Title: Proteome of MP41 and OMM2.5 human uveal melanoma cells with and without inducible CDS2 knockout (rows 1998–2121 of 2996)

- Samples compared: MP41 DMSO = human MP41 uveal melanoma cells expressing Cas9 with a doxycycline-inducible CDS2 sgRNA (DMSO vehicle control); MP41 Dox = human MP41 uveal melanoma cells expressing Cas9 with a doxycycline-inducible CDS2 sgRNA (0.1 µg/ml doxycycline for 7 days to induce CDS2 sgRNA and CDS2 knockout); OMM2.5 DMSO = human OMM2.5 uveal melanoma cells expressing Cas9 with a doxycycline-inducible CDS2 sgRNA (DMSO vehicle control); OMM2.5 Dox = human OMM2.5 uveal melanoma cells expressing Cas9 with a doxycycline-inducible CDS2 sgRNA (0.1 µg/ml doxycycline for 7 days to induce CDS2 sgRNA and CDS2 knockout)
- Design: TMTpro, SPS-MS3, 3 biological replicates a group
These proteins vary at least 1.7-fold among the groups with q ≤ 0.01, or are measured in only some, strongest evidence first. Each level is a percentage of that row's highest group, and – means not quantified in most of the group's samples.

- CAPZB – F-actin-capping protein subunit beta: MP41 DMSO = 100, MP41 Dox = 94, OMM2.5 DMSO = 54, OMM2.5 Dox = 53
- CHD3 – Chromodomain-helicase-DNA-binding protein 3: MP41 DMSO = 94, MP41 Dox = 100, OMM2.5 DMSO = 62, OMM2.5 Dox = 52
- IPO9 – Importin-9: MP41 DMSO = 53, MP41 Dox = 53, OMM2.5 DMSO = 100, OMM2.5 Dox = 95
- PRUNE2 – Protein prune homolog 2: MP41 DMSO = 72, MP41 Dox = 100, OMM2.5 DMSO = 43, OMM2.5 Dox = 82
- SRFBP1 – Serum response factor-binding protein 1: MP41 DMSO = 95, MP41 Dox = 100, OMM2.5 DMSO = 50, OMM2.5 Dox = 53
- BNC2 – Zinc finger protein basonuclin-2: MP41 DMSO = 98, MP41 Dox = 100, OMM2.5 DMSO = 73, OMM2.5 Dox = 49
- FKTN – Ribitol-5-phosphate transferase FKTN: MP41 DMSO = 50, MP41 Dox = 52, OMM2.5 DMSO = 87, OMM2.5 Dox = 100
- UQCRC2 – Cytochrome b-c1 complex subunit 2, mitochondrial: MP41 DMSO = 51, MP41 Dox = 49, OMM2.5 DMSO = 86, OMM2.5 Dox = 100
- ALG11 – GDP-Man:Man(3)GlcNAc(2)-PP-Dol alpha-1,2-mannosyltransferase: MP41 DMSO = 47, MP41 Dox = 62, OMM2.5 DMSO = 66, OMM2.5 Dox = 100
- RAI14 – Ankycorbin: MP41 DMSO = 88, MP41 Dox = 100, OMM2.5 DMSO = 48, OMM2.5 Dox = 58
- KCNQ5 – Potassium voltage-gated channel subfamily KQT member 5: MP41 DMSO = 78, MP41 Dox = 100, OMM2.5 DMSO = 43, OMM2.5 Dox = 51
- ANXA4 – Annexin A4: MP41 DMSO = 90, MP41 Dox = 100, OMM2.5 DMSO = 53, OMM2.5 Dox = 70
- SP1 – Transcription factor Sp1: MP41 DMSO = 100, MP41 Dox = 99, OMM2.5 DMSO = 65, OMM2.5 Dox = 53
- HSF1 – Heat shock factor protein 1: MP41 DMSO = 49, MP41 Dox = 47, OMM2.5 DMSO = 98, OMM2.5 Dox = 100
- ARHGAP1 – Rho GTPase-activating protein 1: MP41 DMSO = 51, MP41 Dox = 54, OMM2.5 DMSO = 86, OMM2.5 Dox = 100
- POMGNT2 – Protein O-linked-mannose beta-1,4-N-acetylglucosaminyltransferase 2: MP41 DMSO = 100, MP41 Dox = 100, OMM2.5 DMSO = 46, OMM2.5 Dox = 54
- PFKFB3 – 6-phosphofructo-2-kinase/fructose-2,6-bisphosphatase 3: MP41 DMSO = 63, MP41 Dox = 53, OMM2.5 DMSO = 100, OMM2.5 Dox = 87
- HIBCH – 3-hydroxyisobutyryl-CoA hydrolase, mitochondrial: MP41 DMSO = 48, MP41 Dox = 44, OMM2.5 DMSO = 95, OMM2.5 Dox = 100
- FBXL17 – F-box/LRR-repeat protein 17: MP41 DMSO = 45, MP41 Dox = 59, OMM2.5 DMSO = 100, OMM2.5 Dox = 97
- ZBED5 – Zinc finger BED domain-containing protein 5: MP41 DMSO = 89, MP41 Dox = 100, OMM2.5 DMSO = 56, OMM2.5 Dox = 41
- PDE3B – cGMP-inhibited 3',5'-cyclic phosphodiesterase 3B: MP41 DMSO = 56, MP41 Dox = 31, OMM2.5 DMSO = 100, OMM2.5 Dox = 63
- CFL2 – Cofilin-2: MP41 DMSO = 88, MP41 Dox = 100, OMM2.5 DMSO = 49, OMM2.5 Dox = 52
- HNRNPAB – Heterogeneous nuclear ribonucleoprotein A/B: MP41 DMSO = 100, MP41 Dox = 95, OMM2.5 DMSO = 52, OMM2.5 Dox = 59
- IFT81 – Intraflagellar transport protein 81 homolog: MP41 DMSO = 49, MP41 Dox = 46, OMM2.5 DMSO = 100, OMM2.5 Dox = 100
- TUT7 – Terminal uridylyltransferase 7: MP41 DMSO = 51, MP41 Dox = 52, OMM2.5 DMSO = 100, OMM2.5 Dox = 96
- URI1 – Unconventional prefoldin RPB5 interactor 1: MP41 DMSO = 52, MP41 Dox = 51, OMM2.5 DMSO = 100, OMM2.5 Dox = 95
- CDC25B – M-phase inducer phosphatase 2: MP41 DMSO = 81, MP41 Dox = 56, OMM2.5 DMSO = 100, OMM2.5 Dox = 40
- SCPEP1 – Retinoid-inducible serine carboxypeptidase: MP41 DMSO = 78, MP41 Dox = 100, OMM2.5 DMSO = 51, OMM2.5 Dox = 83
- UBE2Z – Ubiquitin-conjugating enzyme E2 Z: MP41 DMSO = 56, MP41 Dox = 55, OMM2.5 DMSO = 92, OMM2.5 Dox = 100
- HIKESHI – Protein Hikeshi: MP41 DMSO = 48, MP41 Dox = 51, OMM2.5 DMSO = 96, OMM2.5 Dox = 100
- FRG1 – Protein FRG1: MP41 DMSO = 100, MP41 Dox = 99, OMM2.5 DMSO = 54, OMM2.5 Dox = 52
- COBL – Protein cordon-bleu: MP41 DMSO = 100, MP41 Dox = 100, OMM2.5 DMSO = 51, OMM2.5 Dox = 48
- WDR18 – WD repeat-containing protein 18: MP41 DMSO = 53, MP41 Dox = 59, OMM2.5 DMSO = 86, OMM2.5 Dox = 100
- FLOT2 – Flotillin-2: MP41 DMSO = 51, MP41 Dox = 55, OMM2.5 DMSO = 80, OMM2.5 Dox = 100
- RCL1 – RNA 3'-terminal phosphate cyclase-like protein: MP41 DMSO = 51, MP41 Dox = 56, OMM2.5 DMSO = 90, OMM2.5 Dox = 100
- GNS – N-acetylglucosamine-6-sulfatase: MP41 DMSO = 77, MP41 Dox = 100, OMM2.5 DMSO = 53, OMM2.5 Dox = 78
- SLC25A30 – Kidney mitochondrial carrier protein 1: MP41 DMSO = 100, MP41 Dox = 97, OMM2.5 DMSO = 56, OMM2.5 Dox = 52
- YIF1B – Protein YIF1B: MP41 DMSO = 96, MP41 Dox = 100, OMM2.5 DMSO = 46, OMM2.5 Dox = 51
- FAH – Fumarylacetoacetase: MP41 DMSO = 55, MP41 Dox = 30, OMM2.5 DMSO = 100, OMM2.5 Dox = 45
- TRIM26 – Tripartite motif-containing protein 26: MP41 DMSO = 100, MP41 Dox = 85, OMM2.5 DMSO = 70, OMM2.5 Dox = 49
- PIBF1 – Progesterone-induced-blocking factor 1: MP41 DMSO = 100, MP41 Dox = 98, OMM2.5 DMSO = 55, OMM2.5 Dox = 52
- FARP1 – FERM, ARHGEF and pleckstrin domain-containing protein 1: MP41 DMSO = 93, MP41 Dox = 100, OMM2.5 DMSO = 58, OMM2.5 Dox = 48
- SH3PXD2A – SH3 and PX domain-containing protein 2A: MP41 DMSO = 100, MP41 Dox = 93, OMM2.5 DMSO = 57, OMM2.5 Dox = 48
- SCP2 – Sterol carrier protein 2: MP41 DMSO = 100, MP41 Dox = 96, OMM2.5 DMSO = 53, OMM2.5 Dox = 55
- DBN1 – Drebrin: MP41 DMSO = 48, MP41 Dox = 47, OMM2.5 DMSO = 97, OMM2.5 Dox = 100
- MPST – 3-mercaptopyruvate sulfurtransferase: MP41 DMSO = 52, MP41 Dox = 61, OMM2.5 DMSO = 84, OMM2.5 Dox = 100
- CASK – Peripheral plasma membrane protein CASK: MP41 DMSO = 96, MP41 Dox = 100, OMM2.5 DMSO = 50, OMM2.5 Dox = 53
- HMCES – Abasic site processing protein HMCES: MP41 DMSO = 100, MP41 Dox = 98, OMM2.5 DMSO = 76, OMM2.5 Dox = 44
- QKI – KH domain-containing RNA-binding protein QKI: MP41 DMSO = 100, MP41 Dox = 98, OMM2.5 DMSO = 58, OMM2.5 Dox = 48
- B3GALT6 – Beta-1,3-galactosyltransferase 6: MP41 DMSO = 49, MP41 Dox = 56, OMM2.5 DMSO = 100, OMM2.5 Dox = 99
- ZNF445 – Zinc finger protein 445: MP41 DMSO = 100, MP41 Dox = 95, OMM2.5 DMSO = 55, OMM2.5 Dox = 45
- CYRIB – CYFIP-related Rac1 interactor B: MP41 DMSO = 54, MP41 Dox = 55, OMM2.5 DMSO = 99, OMM2.5 Dox = 100
- ZRANB2 – Zinc finger Ran-binding domain-containing protein 2: MP41 DMSO = 99, MP41 Dox = 100, OMM2.5 DMSO = 50, OMM2.5 Dox = 52
- MAN2A1 – Alpha-mannosidase 2: MP41 DMSO = 50, MP41 Dox = 57, OMM2.5 DMSO = 73, OMM2.5 Dox = 100
- RAD51D – DNA repair protein RAD51 homolog 4: MP41 DMSO = 85, MP41 Dox = 100, OMM2.5 DMSO = 61, OMM2.5 Dox = 44
- PISD – Phosphatidylserine decarboxylase proenzyme, mitochondrial: MP41 DMSO = 94, MP41 Dox = 100, OMM2.5 DMSO = 51, OMM2.5 Dox = 65
- CARMIL1 – F-actin-uncapping protein LRRC16A: MP41 DMSO = 95, MP41 Dox = 100, OMM2.5 DMSO = 57, OMM2.5 Dox = 53
- REXO4 – RNA exonuclease 4: MP41 DMSO = 50, MP41 Dox = 59, OMM2.5 DMSO = 78, OMM2.5 Dox = 100
- PDCD2L – Programmed cell death protein 2-like: MP41 DMSO = 52, MP41 Dox = 44, OMM2.5 DMSO = 96, OMM2.5 Dox = 100
- UACA – Uveal autoantigen with coiled-coil domains and ankyrin repeats: MP41 DMSO = 100, MP41 Dox = 95, OMM2.5 DMSO = 72, OMM2.5 Dox = 53
- NCL – Nucleolin: MP41 DMSO = 47, MP41 Dox = 46, OMM2.5 DMSO = 100, OMM2.5 Dox = 98
- NPEPPS – Puromycin-sensitive aminopeptidase: MP41 DMSO = 55, MP41 Dox = 54, OMM2.5 DMSO = 90, OMM2.5 Dox = 100
- DNAJB11 – DnaJ homolog subfamily B member 11: MP41 DMSO = 100, MP41 Dox = 84, OMM2.5 DMSO = 61, OMM2.5 Dox = 55
- LRRC47 – Leucine-rich repeat-containing protein 47: MP41 DMSO = 100, MP41 Dox = 100, OMM2.5 DMSO = 55, OMM2.5 Dox = 63
- RWDD1 – RWD domain-containing protein 1: MP41 DMSO = 100, MP41 Dox = 81, OMM2.5 DMSO = 62, OMM2.5 Dox = 48
- ARMC6 – Armadillo repeat-containing protein 6: MP41 DMSO = 53, MP41 Dox = 48, OMM2.5 DMSO = 100, OMM2.5 Dox = 85
- ZNF593 – Zinc finger protein 593: MP41 DMSO = 100, MP41 Dox = 100, OMM2.5 DMSO = 43, OMM2.5 Dox = 71
- VKORC1 – Vitamin K epoxide reductase complex subunit 1: MP41 DMSO = 100, MP41 Dox = 91, OMM2.5 DMSO = 49, OMM2.5 Dox = 50
- HSP90AA1 – Heat shock protein HSP 90-alpha: MP41 DMSO = 50, MP41 Dox = 49, OMM2.5 DMSO = 93, OMM2.5 Dox = 100
- VMA12 – Vacuolar ATPase assembly protein VMA12: MP41 DMSO = 85, MP41 Dox = 100, OMM2.5 DMSO = 52, OMM2.5 Dox = 72
- ARID4A – AT-rich interactive domain-containing protein 4A: MP41 DMSO = 91, MP41 Dox = 100, OMM2.5 DMSO = 59, OMM2.5 Dox = 53
- CDK1 – Cyclin-dependent kinase 1: MP41 DMSO = 94, MP41 Dox = 91, OMM2.5 DMSO = 100, OMM2.5 Dox = 41
- USP4 – Ubiquitin carboxyl-terminal hydrolase 4: MP41 DMSO = 100, MP41 Dox = 95, OMM2.5 DMSO = 58, OMM2.5 Dox = 53
- LAMP1 – Lysosome-associated membrane glycoprotein 1: MP41 DMSO = 78, MP41 Dox = 100, OMM2.5 DMSO = 46, OMM2.5 Dox = 80
- DNAJB5 – DnaJ homolog subfamily B member 5: MP41 DMSO = 92, MP41 Dox = 100, OMM2.5 DMSO = 63, OMM2.5 Dox = 47
- CNNM2 – Metal transporter CNNM2: MP41 DMSO = 53, MP41 Dox = 49, OMM2.5 DMSO = 100, OMM2.5 Dox = 70
- KLC2 – Kinesin light chain 2: MP41 DMSO = 54, MP41 Dox = 55, OMM2.5 DMSO = 100, OMM2.5 Dox = 100
- KIDINS220 – Kinase D-interacting substrate of 220 kDa: MP41 DMSO = 56, MP41 Dox = 52, OMM2.5 DMSO = 100, OMM2.5 Dox = 93
- CORO7 – Coronin-7: MP41 DMSO = 85, MP41 Dox = 100, OMM2.5 DMSO = 51, OMM2.5 Dox = 63
- ADO – 2-aminoethanethiol dioxygenase: MP41 DMSO = 49, MP41 Dox = 50, OMM2.5 DMSO = 93, OMM2.5 Dox = 100
- LAMP2 – Lysosome-associated membrane glycoprotein 2: MP41 DMSO = 87, MP41 Dox = 89, OMM2.5 DMSO = 48, OMM2.5 Dox = 100
- UBE2J1 – Ubiquitin-conjugating enzyme E2 J1: MP41 DMSO = 82, MP41 Dox = 100, OMM2.5 DMSO = 58, OMM2.5 Dox = 53
- ZMYND11 – Zinc finger MYND domain-containing protein 11: MP41 DMSO = 100, MP41 Dox = 95, OMM2.5 DMSO = 61, OMM2.5 Dox = 44
- POU2F1 – POU domain, class 2, transcription factor 1: MP41 DMSO = 53, MP41 Dox = 52, OMM2.5 DMSO = 100, OMM2.5 Dox = 86
- P4HA1 – Prolyl 4-hydroxylase subunit alpha-1: MP41 DMSO = 100, MP41 Dox = 89, OMM2.5 DMSO = 49, OMM2.5 Dox = 48
- RNF11 – RING finger protein 11: MP41 DMSO = 95, MP41 Dox = 100, OMM2.5 DMSO = 45, OMM2.5 Dox = 60
- TARS2 – Threonine--tRNA ligase, mitochondrial: MP41 DMSO = 52, MP41 Dox = 58, OMM2.5 DMSO = 92, OMM2.5 Dox = 100
- RAB7A – Ras-related protein Rab-7a: MP41 DMSO = 95, MP41 Dox = 100, OMM2.5 DMSO = 54, OMM2.5 Dox = 61
- TAF11 – Transcription initiation factor TFIID subunit 11: MP41 DMSO = 100, MP41 Dox = 92, OMM2.5 DMSO = 68, OMM2.5 Dox = 51
- ZNF830 – Zinc finger protein 830: MP41 DMSO = 100, MP41 Dox = 96, OMM2.5 DMSO = 43, OMM2.5 Dox = 43
- CEP85 – Centrosomal protein of 85 kDa: MP41 DMSO = 100, MP41 Dox = 78, OMM2.5 DMSO = 70, OMM2.5 Dox = 48
- PELI2 – E3 ubiquitin-protein ligase pellino homolog 2: MP41 DMSO = 100, MP41 Dox = 87, OMM2.5 DMSO = 53, OMM2.5 Dox = 53
- BBS2 – BBSome complex member BBS2: MP41 DMSO = 39, MP41 Dox = 54, OMM2.5 DMSO = 86, OMM2.5 Dox = 100
- MTAP – S-methyl-5'-thioadenosine phosphorylase: MP41 DMSO = 50, MP41 Dox = 47, OMM2.5 DMSO = 94, OMM2.5 Dox = 100
- API5 – Apoptosis inhibitor 5: MP41 DMSO = 100, MP41 Dox = 94, OMM2.5 DMSO = 54, OMM2.5 Dox = 58
- SYNE1 – Nesprin-1: MP41 DMSO = 79, MP41 Dox = 100, OMM2.5 DMSO = 52, OMM2.5 Dox = 74
- ZNF581 – Zinc finger protein 581: MP41 DMSO = 100, MP41 Dox = 79, OMM2.5 DMSO = 40, OMM2.5 Dox = 50
- TBCA – Tubulin-specific chaperone A: MP41 DMSO = 98, MP41 Dox = 100, OMM2.5 DMSO = 44, OMM2.5 Dox = 48
- VMA22 – Vacuolar ATPase assembly protein VMA22: MP41 DMSO = 84, MP41 Dox = 100, OMM2.5 DMSO = 50, OMM2.5 Dox = 80
- SLC25A19 – Mitochondrial thiamine pyrophosphate carrier: MP41 DMSO = 62, MP41 Dox = 49, OMM2.5 DMSO = 100, OMM2.5 Dox = 85
- DCUN1D3 – DCN1-like protein 3: MP41 DMSO = 100, MP41 Dox = 89, OMM2.5 DMSO = 49, OMM2.5 Dox = 77
- B3GAT3 – Galactosylgalactosylxylosylprotein 3-beta-glucuronosyltransferase 3: MP41 DMSO = 54, MP41 Dox = 52, OMM2.5 DMSO = 98, OMM2.5 Dox = 100
- KDSR – 3-ketodihydrosphingosine reductase: MP41 DMSO = 54, MP41 Dox = 69, OMM2.5 DMSO = 52, OMM2.5 Dox = 100
- TMEM70 – Transmembrane protein 70, mitochondrial: MP41 DMSO = 42, MP41 Dox = 46, OMM2.5 DMSO = 64, OMM2.5 Dox = 100
- LDHA – L-lactate dehydrogenase A chain: MP41 DMSO = 100, MP41 Dox = 85, OMM2.5 DMSO = 62, OMM2.5 Dox = 51
- HSPA14 – Heat shock 70 kDa protein 14: MP41 DMSO = 54, MP41 Dox = 54, OMM2.5 DMSO = 100, OMM2.5 Dox = 86
- WDR89 – WD repeat-containing protein 89: MP41 DMSO = 49, MP41 Dox = 61, OMM2.5 DMSO = 80, OMM2.5 Dox = 100
- ATP6V1B2 – V-type proton ATPase subunit B, brain isoform: MP41 DMSO = 99, MP41 Dox = 100, OMM2.5 DMSO = 50, OMM2.5 Dox = 54
- NAMPT – Nicotinamide phosphoribosyltransferase: MP41 DMSO = 55, MP41 Dox = 56, OMM2.5 DMSO = 84, OMM2.5 Dox = 100
- BUD23 – 18S rRNA (guanine-N(7))-methyltransferase: MP41 DMSO = 100, MP41 Dox = 100, OMM2.5 DMSO = 57, OMM2.5 Dox = 50
- CST3 – Cystatin-C: MP41 DMSO = 49, MP41 Dox = 49, OMM2.5 DMSO = 57, OMM2.5 Dox = 100
- POFUT2 – GDP-fucose protein O-fucosyltransferase 2: MP41 DMSO = 85, MP41 Dox = 100, OMM2.5 DMSO = 50, OMM2.5 Dox = 51
- FHIT – Bis(5'-adenosyl)-triphosphatase: MP41 DMSO = 41, MP41 Dox = 44, OMM2.5 DMSO = 67, OMM2.5 Dox = 100
- ATP6AP1 – V-type proton ATPase subunit S1: MP41 DMSO = 87, MP41 Dox = 100, OMM2.5 DMSO = 53, OMM2.5 Dox = 76
- MIER1 – Mesoderm induction early response protein 1: MP41 DMSO = 95, MP41 Dox = 100, OMM2.5 DMSO = 67, OMM2.5 Dox = 51
- EPS15 – Epidermal growth factor receptor substrate 15: MP41 DMSO = 99, MP41 Dox = 100, OMM2.5 DMSO = 52, OMM2.5 Dox = 57
- N4BP1 – NEDD4-binding protein 1: MP41 DMSO = 100, MP41 Dox = 95, OMM2.5 DMSO = 70, OMM2.5 Dox = 57
- CTPS1 – CTP synthase 1: MP41 DMSO = 100, MP41 Dox = 89, OMM2.5 DMSO = 54, OMM2.5 Dox = 56
- VPS37C – Vacuolar protein sorting-associated protein 37C: MP41 DMSO = 94, MP41 Dox = 100, OMM2.5 DMSO = 44, OMM2.5 Dox = 59
- OAT – Ornithine aminotransferase, mitochondrial: MP41 DMSO = 50, MP41 Dox = 53, OMM2.5 DMSO = 100, OMM2.5 Dox = 85
- KPNA3 – Importin subunit alpha-4: MP41 DMSO = 99, MP41 Dox = 100, OMM2.5 DMSO = 57, OMM2.5 Dox = 59
- LIMS1 – LIM and senescent cell antigen-like-containing domain protein 1: MP41 DMSO = 99, MP41 Dox = 100, OMM2.5 DMSO = 53, OMM2.5 Dox = 51
- NDUFA12 – NADH dehydrogenase [ubiquinone] 1 alpha subcomplex subunit 12: MP41 DMSO = 48, MP41 Dox = 43, OMM2.5 DMSO = 70, OMM2.5 Dox = 100
- NR3C1 – Glucocorticoid receptor: MP41 DMSO = 98, MP41 Dox = 100, OMM2.5 DMSO = 61, OMM2.5 Dox = 51